# Proteome of human K562 leukemia cells and an imatinib-resistant K562 subline, with and without imatinib (1 to 172 of 689)

K562 is a human chronic myeloid leukemia line from blast crisis. It is driven by the BCR-ABL fusion kinase, which imatinib inhibits. The resistant subline was made by growing K562 in rising imatinib concentrations up to 5 µM over six months, and it is kept in 1 µM imatinib. It was grown drug-free for 72 hours before experiments, and both lines were then profiled untreated or in imatinib.

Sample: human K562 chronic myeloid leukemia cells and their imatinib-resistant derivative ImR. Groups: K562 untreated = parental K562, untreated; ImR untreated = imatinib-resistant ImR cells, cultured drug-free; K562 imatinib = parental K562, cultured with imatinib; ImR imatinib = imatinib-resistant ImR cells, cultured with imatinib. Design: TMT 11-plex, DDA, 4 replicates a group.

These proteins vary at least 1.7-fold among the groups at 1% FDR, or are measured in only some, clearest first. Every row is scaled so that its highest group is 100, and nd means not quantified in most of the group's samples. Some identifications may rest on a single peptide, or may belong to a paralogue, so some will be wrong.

HPGD (15-hydroxyprostaglandin dehydrogenase [NAD(+)]) [P15428]: K562 untreated = 10, ImR untreated = 100, K562 imatinib = 12, ImR imatinib = 73; HMGA2 (High mobility group protein HMGI-C) [P52926]: K562 untreated = 10, ImR untreated = 100, K562 imatinib = 9, ImR imatinib = 74; SNCA (Alpha-synuclein) [P37840]: K562 untreated = 13, ImR untreated = 100, K562 imatinib = 16, ImR imatinib = 87; CA1 (Carbonic anhydrase 1) [P00915]: K562 untreated = 20, ImR untreated = 100, K562 imatinib = 29, ImR imatinib = 91; SARG (Specifically androgen-regulated gene protein) [Q9BW04]: K562 untreated = 23, ImR untreated = 100, K562 imatinib = 29, ImR imatinib = 100; MAGEA9 (Melanoma-associated antigen 9) [P43362]: K562 untreated = 78, ImR untreated = 22, K562 imatinib = 100, ImR imatinib = 24; CAV1 (Caveolin-1) [Q03135]: K562 untreated = 18, ImR untreated = 100, K562 imatinib = 20, ImR imatinib = 90; TFPI2 (Tissue factor pathway inhibitor 2) [P48307]: K562 untreated = 15, ImR untreated = 100, K562 imatinib = 26, ImR imatinib = 82; RTN1 (Reticulon-1) [Q16799]: K562 untreated = 18, ImR untreated = 100, K562 imatinib = 24, ImR imatinib = 96; CD53 (Leukocyte surface antigen CD53) [P19397]: K562 untreated = 100, ImR untreated = 24, K562 imatinib = 98, ImR imatinib = 23; GBP4 (Guanylate-binding protein 4) [Q96PP9]: K562 untreated = 21, ImR untreated = 100, K562 imatinib = 27, ImR imatinib = 92; SNCG (Gamma-synuclein) [O76070]: K562 untreated = 74, ImR untreated = 22, K562 imatinib = 100, ImR imatinib = 26; ITGA2B (Integrin alpha-IIb) [P08514]: K562 untreated = 29, ImR untreated = 100, K562 imatinib = 27, ImR imatinib = 98; ALDH1A1 (Aldehyde dehydrogenase 1A1) [P00352]: K562 untreated = 66, ImR untreated = 17, K562 imatinib = 100, ImR imatinib = 16; CD36 (Platelet glycoprotein 4) [P16671]: K562 untreated = 26, ImR untreated = 100, K562 imatinib = 29, ImR imatinib = 95; TMOD2 (Tropomodulin-2) [Q9NZR1]: K562 untreated = 14, ImR untreated = 100, K562 imatinib = 18, ImR imatinib = 83; ABCB11 (Bile salt export pump) [O95342]: K562 untreated = 14, ImR untreated = 100, K562 imatinib = 23, ImR imatinib = 98; CD44 (CD44 antigen) [P16070]: K562 untreated = 28, ImR untreated = 100, K562 imatinib = 26, ImR imatinib = 97; IL13RA2 (Interleukin-13 receptor subunit alpha-2) [Q14627]: K562 untreated = 24, ImR untreated = 100, K562 imatinib = 25, ImR imatinib = 91; ALDH1A2 (Retinal dehydrogenase 2) [O94788]: K562 untreated = 100, ImR untreated = 31, K562 imatinib = 100, ImR imatinib = 30; CTSS (Cathepsin S) [P25774]: K562 untreated = 79, ImR untreated = 29, K562 imatinib = 100, ImR imatinib = 28; ACSM4 (Acyl-coenzyme A synthetase ACSM4, mitochondrial) [P0C7M7]: K562 untreated = 68, ImR untreated = 21, K562 imatinib = 100, ImR imatinib = 18; MYEF2 (Myelin expression factor 2) [Q9P2K5]: K562 untreated = 19, ImR untreated = 100, K562 imatinib = 24, ImR imatinib = 87; VIM (Vimentin) [P08670]: K562 untreated = 100, ImR untreated = 31, K562 imatinib = 71, ImR imatinib = 26; AASS (Alpha-aminoadipic semialdehyde synthase, mitochondrial) [Q9UDR5]: K562 untreated = 14, ImR untreated = 81, K562 imatinib = 16, ImR imatinib = 100; CCN1 (CCN family member 1) [O00622]: K562 untreated = 19, ImR untreated = 100, K562 imatinib = 36, ImR imatinib = 100; SLC38A2 (Sodium-coupled neutral amino acid symporter 2) [Q96QD8]: K562 untreated = 46, ImR untreated = 100, K562 imatinib = 25, ImR imatinib = 82.
ARHGDIB (Rho GDP-dissociation inhibitor 2) [P52566]: K562 untreated = 100, ImR untreated = 24, K562 imatinib = 79, ImR imatinib = 24; CA2 (Carbonic anhydrase 2) [P00918]: K562 untreated = 31, ImR untreated = 100, K562 imatinib = 37, ImR imatinib = 100; CA3 (Carbonic anhydrase 3) [P07451]: K562 untreated = 22, ImR untreated = 86, K562 imatinib = 32, ImR imatinib = 100; TPD52 (Tumor protein D52) [P55327]: K562 untreated = 19, ImR untreated = 100, K562 imatinib = 28, ImR imatinib = 99; ABCB1 (ATP-dependent translocase ABCB1) [P08183]: K562 untreated = 28, ImR untreated = 100, K562 imatinib = 33, ImR imatinib = 85; IKZF1 (DNA-binding protein Ikaros) [Q13422]: K562 untreated = 100, ImR untreated = 32, K562 imatinib = 92, ImR imatinib = 35; GBP5 (Guanylate-binding protein 5) [Q96PP8]: K562 untreated = 28, ImR untreated = 100, K562 imatinib = 38, ImR imatinib = 96; ALDOC (Fructose-bisphosphate aldolase C) [P09972]: K562 untreated = 87, ImR untreated = 34, K562 imatinib = 100, ImR imatinib = 32; UBE2E2 (Ubiquitin-conjugating enzyme E2 E2) [Q96LR5]: K562 untreated = 19, ImR untreated = 100, K562 imatinib = 26, ImR imatinib = 84; ACSM3 (Acyl-coenzyme A synthetase ACSM3, mitochondrial) [Q53FZ2]: K562 untreated = 76, ImR untreated = 28, K562 imatinib = 100, ImR imatinib = 30; SEPTIN8 (Septin-8) [Q92599]: K562 untreated = 88, ImR untreated = 38, K562 imatinib = 100, ImR imatinib = 35; ICAM1 (Intercellular adhesion molecule 1) [P05362]: K562 untreated = 85, ImR untreated = 24, K562 imatinib = 100, ImR imatinib = 31; RCSD1 (CapZ-interacting protein) [Q6JBY9]: K562 untreated = 100, ImR untreated = 27, K562 imatinib = 76, ImR imatinib = 26; COTL1 (Coactosin-like protein) [Q14019]: K562 untreated = 100, ImR untreated = 31, K562 imatinib = 97, ImR imatinib = 29; LYSMD2 (LysM and putative peptidoglycan-binding domain-containing protein 2) [Q8IV50]: K562 untreated = 100, ImR untreated = 20, K562 imatinib = 56, ImR imatinib = 19; H2BC1 (Histone H2B type 1-A) [Q96A08]: K562 untreated = 89, ImR untreated = 17, K562 imatinib = 100, ImR imatinib = 24; LIN28A (Protein lin-28 homolog A) [Q9H9Z2]: K562 untreated = 28, ImR untreated = 100, K562 imatinib = 31, ImR imatinib = 88; NMI (N-myc-interactor) [Q13287]: K562 untreated = 95, ImR untreated = 31, K562 imatinib = 100, ImR imatinib = 30; SPTBN1 (Spectrin beta chain, non-erythrocytic 1) [Q01082]: K562 untreated = 100, ImR untreated = 32, K562 imatinib = 78, ImR imatinib = 35; F13A1 (Coagulation factor XIII A chain) [P00488]: K562 untreated = 25, ImR untreated = 97, K562 imatinib = 37, ImR imatinib = 100; CAV2 (Caveolin-2) [P51636]: K562 untreated = 22, ImR untreated = 99, K562 imatinib = 27, ImR imatinib = 100; SLC20A1 (Sodium-dependent phosphate transporter 1) [Q8WUM9]: K562 untreated = 68, ImR untreated = 100, K562 imatinib = 33, ImR imatinib = 93; ACSL4 (Long-chain-fatty-acid--CoA ligase 4) [O60488]: K562 untreated = 36, ImR untreated = 100, K562 imatinib = 35, ImR imatinib = 96; LPCAT2 (Lysophosphatidylcholine acyltransferase 2) [Q7L5N7]: K562 untreated = 99, ImR untreated = 31, K562 imatinib = 100, ImR imatinib = 36; TFPI (Tissue factor pathway inhibitor) [P10646]: K562 untreated = 34, ImR untreated = 100, K562 imatinib = 41, ImR imatinib = 92; AMMECR1 (Nuclear protein AMMECR1) [Q9Y4X0]: K562 untreated = 34, ImR untreated = 100, K562 imatinib = 34, ImR imatinib = 90; TIMP3 (Metalloproteinase inhibitor 3) [P35625]: K562 untreated = 27, ImR untreated = 100, K562 imatinib = 37, ImR imatinib = 84.
FKBP10 (Peptidyl-prolyl cis-trans isomerase FKBP10) [Q96AY3]: K562 untreated = 31, ImR untreated = 100, K562 imatinib = 36, ImR imatinib = 93; GPX3 (Glutathione peroxidase 3) [P22352]: K562 untreated = 27, ImR untreated = 100, K562 imatinib = 37, ImR imatinib = 92; PKLR (Pyruvate kinase PKLR) [P30613]: K562 untreated = 69, ImR untreated = 35, K562 imatinib = 100, ImR imatinib = 35; RASAL2 (Ras GTPase-activating protein nGAP) [Q9UJF2]: K562 untreated = 24, ImR untreated = 88, K562 imatinib = 26, ImR imatinib = 100; HABP2 (Factor VII-activating protease) [Q14520]: K562 untreated = 23, ImR untreated = 100, K562 imatinib = 34, ImR imatinib = 91; FAM210B (Protein FAM210B, mitochondrial) [Q96KR6]: K562 untreated = 29, ImR untreated = 100, K562 imatinib = 40, ImR imatinib = 82; DNASE2 (Deoxyribonuclease-2-alpha) [O00115]: K562 untreated = 76, ImR untreated = 35, K562 imatinib = 100, ImR imatinib = 39; FAH (Fumarylacetoacetase) [P16930]: K562 untreated = 98, ImR untreated = 37, K562 imatinib = 100, ImR imatinib = 40; CDC123 (Translation initiation factor eIF2 assembly protein) [O75794]: K562 untreated = 55, ImR untreated = 100, K562 imatinib = 35, ImR imatinib = 87; IDH1 (Isocitrate dehydrogenase [NADP] cytoplasmic) [O75874]: K562 untreated = 87, ImR untreated = 42, K562 imatinib = 100, ImR imatinib = 41; CAPG (Macrophage-capping protein) [P40121]: K562 untreated = 87, ImR untreated = 40, K562 imatinib = 100, ImR imatinib = 40; MT2A (Metallothionein-2) [P02795]: K562 untreated = 29, ImR untreated = 84, K562 imatinib = 26, ImR imatinib = 100; GPX1 (Glutathione peroxidase 1) [P07203]: K562 untreated = 15, ImR untreated = 100, K562 imatinib = 19, ImR imatinib = 90; PRDX1 (Peroxiredoxin-1) [Q06830]: K562 untreated = 100, ImR untreated = 38, K562 imatinib = 88, ImR imatinib = 35; ADD2 (Beta-adducin) [P35612]: K562 untreated = 64, ImR untreated = 37, K562 imatinib = 100, ImR imatinib = 41; FHL1 (Four and a half LIM domains protein 1) [Q13642]: K562 untreated = 31, ImR untreated = 100, K562 imatinib = 42, ImR imatinib = 96; LAMP2 (Lysosome-associated membrane glycoprotein 2) [P13473]: K562 untreated = 79, ImR untreated = 30, K562 imatinib = 100, ImR imatinib = 31; INPP1 (Inositol polyphosphate 1-phosphatase) [P49441]: K562 untreated = 38, ImR untreated = 100, K562 imatinib = 38, ImR imatinib = 95; EPCAM (Epithelial cell adhesion molecule) [P16422]: K562 untreated = 100, ImR untreated = 28, K562 imatinib = 90, ImR imatinib = 36; HP1BP3 (Heterochromatin protein 1-binding protein 3) [Q5SSJ5]: K562 untreated = 71, ImR untreated = 38, K562 imatinib = 100, ImR imatinib = 41; RDH10 (Retinol dehydrogenase 10) [Q8IZV5]: K562 untreated = 28, ImR untreated = 100, K562 imatinib = 31, ImR imatinib = 91; ADD1 (Alpha-adducin) [P35611]: K562 untreated = 77, ImR untreated = 41, K562 imatinib = 100, ImR imatinib = 42; SORT1 (Sortilin) [Q99523]: K562 untreated = 100, ImR untreated = 37, K562 imatinib = 90, ImR imatinib = 38; AIFM1 (Apoptosis-inducing factor 1, mitochondrial) [O95831]: K562 untreated = 84, ImR untreated = 43, K562 imatinib = 100, ImR imatinib = 42; VCX (Variable charge X-linked protein 1) [Q9H320]: K562 untreated = 100, ImR untreated = 23, K562 imatinib = 67, ImR imatinib = 28; UAP1 (UDP-N-acetylhexosamine pyrophosphorylase) [Q16222]: K562 untreated = 46, ImR untreated = 100, K562 imatinib = 39, ImR imatinib = 95; SEPTIN6 (Septin-6) [Q14141]: K562 untreated = 100, ImR untreated = 34, K562 imatinib = 97, ImR imatinib = 40.
IDH2 (Isocitrate dehydrogenase [NADP], mitochondrial) [P48735]: K562 untreated = 83, ImR untreated = 43, K562 imatinib = 100, ImR imatinib = 44; QPRT (Nicotinate-nucleotide pyrophosphorylase [carboxylating]) [Q15274]: K562 untreated = 100, ImR untreated = 37, K562 imatinib = 95, ImR imatinib = 42; RGN (Regucalcin) [Q15493]: K562 untreated = 31, ImR untreated = 100, K562 imatinib = 39, ImR imatinib = 83; HRC (Sarcoplasmic reticulum histidine-rich calcium-binding protein) [P23327]: K562 untreated = 91, ImR untreated = 32, K562 imatinib = 100, ImR imatinib = 28; PRKCB (Protein kinase C beta type) [P05771]: K562 untreated = 99, ImR untreated = 45, K562 imatinib = 100, ImR imatinib = 42; C4BPA (C4b-binding protein alpha chain) [P04003]: K562 untreated = 28, ImR untreated = 74, K562 imatinib = 35, ImR imatinib = 100; EVI2B (Protein EVI2B) [P34910]: K562 untreated = 100, ImR untreated = 33, K562 imatinib = 86, ImR imatinib = 33; GLIPR2 (Golgi-associated plant pathogenesis-related protein 1) [Q9H4G4]: K562 untreated = 47, ImR untreated = 24, K562 imatinib = 100, ImR imatinib = 27; PGM1 (Phosphoglucomutase-1) [P36871]: K562 untreated = 38, ImR untreated = 95, K562 imatinib = 45, ImR imatinib = 100; H2BC13 (Histone H2B type 1-L) [Q99880]: K562 untreated = 99, ImR untreated = 36, K562 imatinib = 100, ImR imatinib = 26; CTSD (Cathepsin D) [P07339]: K562 untreated = 78, ImR untreated = 44, K562 imatinib = 100, ImR imatinib = 49; FABP6 (Gastrotropin) [P51161]: K562 untreated = 28, ImR untreated = 100, K562 imatinib = 36, ImR imatinib = 83; AAMP (Angio-associated migratory cell protein) [Q13685]: K562 untreated = 44, ImR untreated = 100, K562 imatinib = 39, ImR imatinib = 92; PFKFB2 (6-phosphofructo-2-kinase/fructose-2,6-bisphosphatase 2) [O60825]: K562 untreated = 39, ImR untreated = 100, K562 imatinib = 42, ImR imatinib = 96; BZW1 (eIF5-mimic protein 2) [Q7L1Q6]: K562 untreated = 18, ImR untreated = 100, K562 imatinib = 20, ImR imatinib = 62; ITGB3 (Integrin beta-3) [P05106]: K562 untreated = 38, ImR untreated = 100, K562 imatinib = 45, ImR imatinib = 100; HEXA (Beta-hexosaminidase subunit alpha) [P06865]: K562 untreated = 82, ImR untreated = 45, K562 imatinib = 100, ImR imatinib = 41; G6PD (Glucose-6-phosphate 1-dehydrogenase) [P11413]: K562 untreated = 100, ImR untreated = 48, K562 imatinib = 100, ImR imatinib = 46; CTBS (Di-N-acetylchitobiase) [Q01459]: K562 untreated = 71, ImR untreated = 39, K562 imatinib = 100, ImR imatinib = 24; EPPK1 (Epiplakin) [P58107]: K562 untreated = 100, ImR untreated = 40, K562 imatinib = 97, ImR imatinib = 45; EPB41 (Protein 4.1) [P11171]: K562 untreated = 87, ImR untreated = 46, K562 imatinib = 100, ImR imatinib = 45; ATG4A (Cysteine protease ATG4A) [Q8WYN0]: K562 untreated = 28, ImR untreated = 100, K562 imatinib = 32, ImR imatinib = 84; CD84 (SLAM family member 5) [Q9UIB8]: K562 untreated = 88, ImR untreated = 39, K562 imatinib = 100, ImR imatinib = 40; SYTL4 (Synaptotagmin-like protein 4) [Q96C24]: K562 untreated = 37, ImR untreated = 100, K562 imatinib = 44, ImR imatinib = 91; SLC44A1 (Choline transporter-like protein 1) [Q8WWI5]: K562 untreated = 33, ImR untreated = 89, K562 imatinib = 35, ImR imatinib = 100; MAP1B (Microtubule-associated protein 1B) [P46821]: K562 untreated = 100, ImR untreated = 45, K562 imatinib = 100, ImR imatinib = 45; RNASEL (2-5A-dependent ribonuclease) [Q05823]: K562 untreated = 88, ImR untreated = 35, K562 imatinib = 100, ImR imatinib = 46.
SPTAN1 (Spectrin alpha chain, non-erythrocytic 1) [Q13813]: K562 untreated = 100, ImR untreated = 38, K562 imatinib = 86, ImR imatinib = 44; H1-3 (Histone H1.3) [P16402]: K562 untreated = 84, ImR untreated = 38, K562 imatinib = 100, ImR imatinib = 40; MYO18A (Unconventional myosin-XVIIIa) [Q92614]: K562 untreated = 85, ImR untreated = 42, K562 imatinib = 100, ImR imatinib = 49; SCD (Stearoyl-CoA desaturase) [O00767]: K562 untreated = 100, ImR untreated = 59, K562 imatinib = 40, ImR imatinib = 53; SLAMF6 (SLAM family member 6) [Q96DU3]: K562 untreated = 97, ImR untreated = 38, K562 imatinib = 100, ImR imatinib = 39; SSX1 (Protein SSX1) [Q16384]: K562 untreated = 100, ImR untreated = 43, K562 imatinib = 68, ImR imatinib = 30; SPN (Leukosialin) [P16150]: K562 untreated = 100, ImR untreated = 41, K562 imatinib = 93, ImR imatinib = 43; PPIC (Peptidyl-prolyl cis-trans isomerase C) [P45877]: K562 untreated = 41, ImR untreated = 100, K562 imatinib = 46, ImR imatinib = 100; H1-5 (Histone H1.5) [P16401]: K562 untreated = 85, ImR untreated = 35, K562 imatinib = 100, ImR imatinib = 32; GALM (Galactose mutarotase) [Q96C23]: K562 untreated = 91, ImR untreated = 41, K562 imatinib = 100, ImR imatinib = 41; NNMT (Nicotinamide N-methyltransferase) [P40261]: K562 untreated = 34, ImR untreated = 100, K562 imatinib = 42, ImR imatinib = 76; H1-2 (Histone H1.2) [P16403]: K562 untreated = 89, ImR untreated = 40, K562 imatinib = 100, ImR imatinib = 40; FYB1 (FYN-binding protein 1) [O15117]: K562 untreated = 100, ImR untreated = 30, K562 imatinib = 79, ImR imatinib = 32; LTBP1 (Latent-transforming growth factor beta-binding protein 1) [Q14766]: K562 untreated = 39, ImR untreated = 100, K562 imatinib = 49, ImR imatinib = 88; NCK2 (Cytoplasmic protein NCK2) [O43639]: K562 untreated = 100, ImR untreated = 42, K562 imatinib = 94, ImR imatinib = 47; CIR1 (Corepressor interacting with RBPJ 1) [Q86X95]: K562 untreated = 72, ImR untreated = 46, K562 imatinib = 100, ImR imatinib = 40; VAT1 (Synaptic vesicle membrane protein VAT-1 homolog) [Q99536]: K562 untreated = 74, ImR untreated = 49, K562 imatinib = 100, ImR imatinib = 52; ACAD11 (Acyl-CoA dehydrogenase family member 11) [Q709F0]: K562 untreated = 40, ImR untreated = 89, K562 imatinib = 38, ImR imatinib = 100; ALAS1 (5-aminolevulinate synthase, non-specific, mitochondrial) [P13196]: K562 untreated = 55, ImR untreated = 100, K562 imatinib = 45, ImR imatinib = 100; CISD2 (CDGSH iron-sulfur domain-containing protein 2) [Q8N5K1]: K562 untreated = 27, ImR untreated = 100, K562 imatinib = 29, ImR imatinib = 62; NME7 (Nucleoside diphosphate kinase homolog 7) [Q9Y5B8]: K562 untreated = 45, ImR untreated = 100, K562 imatinib = 44, ImR imatinib = 88; CTSB (Cathepsin B) [P07858]: K562 untreated = 69, ImR untreated = 44, K562 imatinib = 100, ImR imatinib = 46; ZC3H15 (Zinc finger CCCH domain-containing protein 15) [Q8WU90]: K562 untreated = 100, ImR untreated = 48, K562 imatinib = 87, ImR imatinib = 42; ARID3A (AT-rich interactive domain-containing protein 3A) [Q99856]: K562 untreated = 81, ImR untreated = 50, K562 imatinib = 100, ImR imatinib = 48; NIBAN1 (Protein Niban 1) [Q9BZQ8]: K562 untreated = 100, ImR untreated = 50, K562 imatinib = 90, ImR imatinib = 52; OSBPL6 (Oxysterol-binding protein-related protein 6) [Q9BZF3]: K562 untreated = 46, ImR untreated = 100, K562 imatinib = 54, ImR imatinib = 96; UGP2 (UTP--glucose-1-phosphate uridylyltransferase) [Q16851]: K562 untreated = 100, ImR untreated = 47, K562 imatinib = 96, ImR imatinib = 48.
ASS1 (Argininosuccinate synthase) [P00966]: K562 untreated = 43, ImR untreated = 90, K562 imatinib = 60, ImR imatinib = 100; CORO1A (Coronin-1A) [P31146]: K562 untreated = 100, ImR untreated = 40, K562 imatinib = 97, ImR imatinib = 41; MAP1A (Microtubule-associated protein 1A) [P78559]: K562 untreated = 94, ImR untreated = 43, K562 imatinib = 100, ImR imatinib = 46; CCDC61 (Centrosomal protein CCDC61) [Q9Y6R9]: K562 untreated = 100, ImR untreated = 51, K562 imatinib = 82, ImR imatinib = 46; ALDOA (Fructose-bisphosphate aldolase A) [P04075]: K562 untreated = 100, ImR untreated = 48, K562 imatinib = 92, ImR imatinib = 50; H2BC26 (Histone H2B type 3-B) [Q8N257]: K562 untreated = 100, ImR untreated = 46, K562 imatinib = 91, ImR imatinib = 32; CYRIB (CYFIP-related Rac1 interactor B) [Q9NUQ9]: K562 untreated = 80, ImR untreated = 46, K562 imatinib = 100, ImR imatinib = 50; TFB2M (Dimethyladenosine transferase 2, mitochondrial) [Q9H5Q4]: K562 untreated = 30, ImR untreated = 100, K562 imatinib = 28, ImR imatinib = 72; GPD2 (Glycerol-3-phosphate dehydrogenase, mitochondrial) [P43304]: K562 untreated = 48, ImR untreated = 100, K562 imatinib = 53, ImR imatinib = 98; MVD (Diphosphomevalonate decarboxylase) [P53602]: K562 untreated = 99, ImR untreated = 48, K562 imatinib = 100, ImR imatinib = 52; APOBR (Apolipoprotein B receptor) [Q0VD83]: K562 untreated = 100, ImR untreated = 46, K562 imatinib = 97, ImR imatinib = 47; ECI2 (Enoyl-CoA delta isomerase 2) [O75521]: K562 untreated = 47, ImR untreated = 100, K562 imatinib = 47, ImR imatinib = 100; PCLO (Protein piccolo) [Q9Y6V0]: K562 untreated = 19, ImR untreated = 22, K562 imatinib = 20, ImR imatinib = 100; ADD3 (Gamma-adducin) [Q9UEY8]: K562 untreated = 94, ImR untreated = 45, K562 imatinib = 100, ImR imatinib = 50; FMNL1 (Formin-like protein 1) [O95466]: K562 untreated = 100, ImR untreated = 39, K562 imatinib = 89, ImR imatinib = 51; ZFAND6 (AN1-type zinc finger protein 6) [Q6FIF0]: K562 untreated = 100, ImR untreated = 43, K562 imatinib = 89, ImR imatinib = 52; STOML2 (Stomatin-like protein 2, mitochondrial) [Q9UJZ1]: K562 untreated = 26, ImR untreated = 100, K562 imatinib = 29, ImR imatinib = 60; PBXIP1 (Pre-B-cell leukemia transcription factor-interacting protein 1) [Q96AQ6]: K562 untreated = 64, ImR untreated = 44, K562 imatinib = 100, ImR imatinib = 49; CAPN2 (Calpain-2 catalytic subunit) [P17655]: K562 untreated = 52, ImR untreated = 100, K562 imatinib = 59, ImR imatinib = 92; THBS1 (Thrombospondin-1) [P07996]: K562 untreated = 38, ImR untreated = 100, K562 imatinib = 61, ImR imatinib = 100; BLVRA (Biliverdin reductase A) [P53004]: K562 untreated = 98, ImR untreated = 44, K562 imatinib = 100, ImR imatinib = 45; H1-4 (Histone H1.4) [P10412]: K562 untreated = 82, ImR untreated = 39, K562 imatinib = 100, ImR imatinib = 43; SULT1E1 (Sulfotransferase 1E1) [P49888]: K562 untreated = 30, ImR untreated = 100, K562 imatinib = 42, ImR imatinib = 95; CT47A1 (Cancer/testis antigen 47A) [Q5JQC4]: K562 untreated = 96, ImR untreated = 36, K562 imatinib = 100, ImR imatinib = 45; EHD3 (EH domain-containing protein 3) [Q9NZN3]: K562 untreated = 28, ImR untreated = 100, K562 imatinib = 40, ImR imatinib = 93; TOR3A (Torsin-3A) [Q9H497]: K562 untreated = 35, ImR untreated = 100, K562 imatinib = 41, ImR imatinib = 96; EPHB6 (Ephrin type-B receptor 6) [O15197]: K562 untreated = 46, ImR untreated = 100, K562 imatinib = 46, ImR imatinib = 94.
SLC30A10 (Calcium/manganese antiporter SLC30A10) [Q6XR72]: K562 untreated = 33, ImR untreated = 31, K562 imatinib = 100, ImR imatinib = 31; FNBP1 (Formin-binding protein 1) [Q96RU3]: K562 untreated = 100, ImR untreated = 39, K562 imatinib = 76, ImR imatinib = 43; DCTN1 (Dynactin subunit 1) [Q14203]: K562 untreated = 96, ImR untreated = 58, K562 imatinib = 100, ImR imatinib = 56; GDI1 (Rab GDP dissociation inhibitor alpha) [P31150]: K562 untreated = 97, ImR untreated = 53, K562 imatinib = 100, ImR imatinib = 57; TRMT2A (tRNA (uracil-5-)-methyltransferase homolog A) [Q8IZ69]: K562 untreated = 53, ImR untreated = 100, K562 imatinib = 53, ImR imatinib = 90; SP3 (Transcription factor Sp3) [Q02447]: K562 untreated = 83, ImR untreated = 45, K562 imatinib = 100, ImR imatinib = 48; SLC25A15 (Mitochondrial ornithine transporter 1) [Q9Y619]: K562 untreated = 44, ImR untreated = 84, K562 imatinib = 42, ImR imatinib = 100; PTGS1 (Prostaglandin G/H synthase 1) [P23219]: K562 untreated = 48, ImR untreated = 100, K562 imatinib = 59, ImR imatinib = 94; MGST3 (Glutathione S-transferase 3, mitochondrial) [O14880]: K562 untreated = 48, ImR untreated = 100, K562 imatinib = 66, ImR imatinib = 79; RIN1 (Ras and Rab interactor 1) [Q13671]: K562 untreated = 50, ImR untreated = 100, K562 imatinib = 39, ImR imatinib = 94.

HMGA2, a classic let-7 target, is far higher in the resistant cells, as are the megakaryocytic surface proteins ITGA2B and CD36. Glycophorin A and SMIM1 peak in imatinib-treated parental cells, which fits imatinib's known push of K562 toward erythroid differentiation. The resistant line is a long-term selected derivative, so some of its differences may reflect drift during selection rather than resistance itself. The replicates are technical replicates, not independent cultures.